**Polar metabolites in mouse liver after acute or repeated carbon tetrachloride injection (positive ion mode)**

Mice received intraperitoneal injections of olive oil or carbon tetrachloride (CCl4) in olive oil three times a week over four weeks, and livers were taken 24 hours after the last injection. Chronic groups got 1%, 5% or 10% CCl4 at every injection. Acute groups got olive oil eleven times and then a single 1% or 5% CCl4 dose at the twelfth injection. CCl4 is activated in hepatocytes, mainly by CYP2E1, to a trichloromethyl radical that drives lipid peroxidation and centrilobular necrosis, and repeated dosing leads to inflammation and fibrosis.

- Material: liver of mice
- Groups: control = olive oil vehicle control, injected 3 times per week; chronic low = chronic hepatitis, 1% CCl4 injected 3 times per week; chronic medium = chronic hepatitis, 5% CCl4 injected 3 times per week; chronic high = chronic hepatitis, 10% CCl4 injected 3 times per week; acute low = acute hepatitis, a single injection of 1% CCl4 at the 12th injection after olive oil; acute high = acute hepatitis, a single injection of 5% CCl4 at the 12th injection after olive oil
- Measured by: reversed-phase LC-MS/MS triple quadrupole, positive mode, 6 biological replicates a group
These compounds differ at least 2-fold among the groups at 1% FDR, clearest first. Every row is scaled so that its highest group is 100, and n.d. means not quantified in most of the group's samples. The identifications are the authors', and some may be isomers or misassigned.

- GABA; control = 11, chronic low = 21, chronic medium = 44, chronic high = 100, acute low = 29, acute high = 32
- Cytidine; control = 12, chronic low = 47, chronic medium = 90, chronic high = 100, acute low = 74, acute high = 98
- UMP; control = 100, chronic low = 90, chronic medium = 55, chronic high = 45, acute low = 93, acute high = 13
- Aminoadipic acid; control = 10, chronic low = 30, chronic medium = 44, chronic high = 44, acute low = 100, acute high = 42
- CAR 6:0; control = 73, chronic low = 100, chronic medium = 45, chronic high = 27, acute low = 45, acute high = 17
- S-Adenosylhomocysteine; control = 100, chronic low = 51, chronic medium = 30, chronic high = 23, acute low = 42, acute high = 58
- Cytosine; control = 18, chronic low = 48, chronic medium = 87, chronic high = 100, acute low = 60, acute high = 77
- Histamine; control = 19, chronic low = 44, chronic medium = 86, chronic high = 100, acute low = 61, acute high = 76
- Proline; control = 33, chronic low = 46, chronic medium = 74, chronic high = 100, acute low = 56, acute high = 52
- Homoserine; control = 34, chronic low = 47, chronic medium = 75, chronic high = 100, acute low = 57, acute high = 71
- Taurolithocholic acid; control = 100, chronic low = 32, chronic medium = 23, chronic high = 20, acute low = 70, acute high = 54
- Taurohyodeoxycholic acid; control = 100, chronic low = 33, chronic medium = 23, chronic high = 14, acute low = 67, acute high = 54
- Ascorbic acid; control = 100, chronic low = 79, chronic medium = 44, chronic high = 70, acute low = 51, acute high = 18
- Dephospho-CoA; control = 100, chronic low = 91, chronic medium = 57, chronic high = 73, acute low = 24, acute high = 20
- Threonine; control = 38, chronic low = 49, chronic medium = 73, chronic high = 100, acute low = 55, acute high = 71
- Glutamic acid; control = 16, chronic low = 37, chronic medium = 33, chronic high = 48, acute low = 33, acute high = 100
- Adenylosuccinic acid; control = 56, chronic low = 64, chronic medium = 52, chronic high = 44, acute low = 100, acute high = 17
- Methionine; control = 33, chronic low = 33, chronic medium = 83, chronic high = 80, acute low = 49, acute high = 100
- CAR 2:0; control = 57, chronic low = 47, chronic medium = 39, chronic high = 16, acute low = 100, acute high = 46
- 5-Methylcytidine; control = 45, chronic low = 22, chronic medium = 47, chronic high = 57, acute low = 40, acute high = 100
- Carnitine; control = 90, chronic low = 100, chronic medium = 84, chronic high = 74, acute low = 81, acute high = 40
- 3-Guanidinopropionic acid; control = 100, chronic low = 79, chronic medium = 83, chronic high = 73, acute low = 34, acute high = 21
- Adenine; control = 100, chronic low = 75, chronic medium = 57, chronic high = 37, acute low = 68, acute high = 42
- Arginine; control = 63, chronic low = 100, chronic medium = 91, chronic high = 99, acute low = 78, acute high = 37
- AMP; control = 100, chronic low = 79, chronic medium = 66, chronic high = 64, acute low = 85, acute high = 44
- CAR 16:0; control = 61, chronic low = 50, chronic medium = 31, chronic high = 29, acute low = 100, acute high = 50
- Phosphoenolpyruvic acid; control = 36, chronic low = 25, chronic medium = 60, chronic high = 49, acute low = 35, acute high = 100
- 2'-Deoxyadenosine; control = 100, chronic low = 73, chronic medium = 53, chronic high = 43, acute low = 64, acute high = 60
- Indole-3-acetic acid; control = 29, chronic low = 79, chronic medium = 91, chronic high = 100, acute low = 82, acute high = 93
- Taurine; control = 100, chronic low = 33, chronic medium = 38, chronic high = 41, acute low = 37, acute high = 31
- Pyridoxal; control = 37, chronic low = 43, chronic medium = 100, chronic high = 92, acute low = 49, acute high = 44
- Acetylcholine; control = 45, chronic low = 69, chronic medium = 100, chronic high = 84, acute low = 75, acute high = 38
- IMP; control = 100, chronic low = 73, chronic medium = 81, chronic high = 66, acute low = 86, acute high = 33
- GMP; control = 90, chronic low = 67, chronic medium = 70, chronic high = 76, acute low = 100, acute high = 44
- Thiamine; control = 100, chronic low = 43, chronic medium = 49, chronic high = 51, acute low = 33, acute high = 35
- CMP; control = 37, chronic low = 49, chronic medium = 79, chronic high = 100, acute low = 77, acute high = 60
- Betaine; control = 45, chronic low = 100, chronic medium = 54, chronic high = 57, acute low = 62, acute high = 38
- Spermidine; control = 76, chronic low = 100, chronic medium = 89, chronic high = 93, acute low = 67, acute high = 42
- Homocysteine; control = 33, chronic low = 54, chronic medium = 78, chronic high = 100, acute low = 71, acute high = 68
- Serotonin; control = 49, chronic low = 66, chronic medium = 69, chronic high = 69, acute low = 69, acute high = 100
- Sphinganine; control = 38, chronic low = 47, chronic medium = 42, chronic high = 60, acute low = 66, acute high = 100
- N-Acetylglutamine; control = 100, chronic low = 89, chronic medium = 76, chronic high = 63, acute low = 54, acute high = 43
- Deoxycytidine; control = 38, chronic low = 55, chronic medium = 79, chronic high = 100, acute low = 84, acute high = 86

Several small metabolites climb steadily with the chronic CCl4 dose, including GABA, cytidine, cytosine, histamine, proline, threonine and homoserine. The taurine-conjugated bile acids taurolithocholic and taurohyodeoxycholic acid are highest in vehicle-treated livers and fall most after repeated dosing, with smaller drops after a single dose, while taurine falls to about a third of the control level after either regimen. UMP is lowest after the single 5% dose.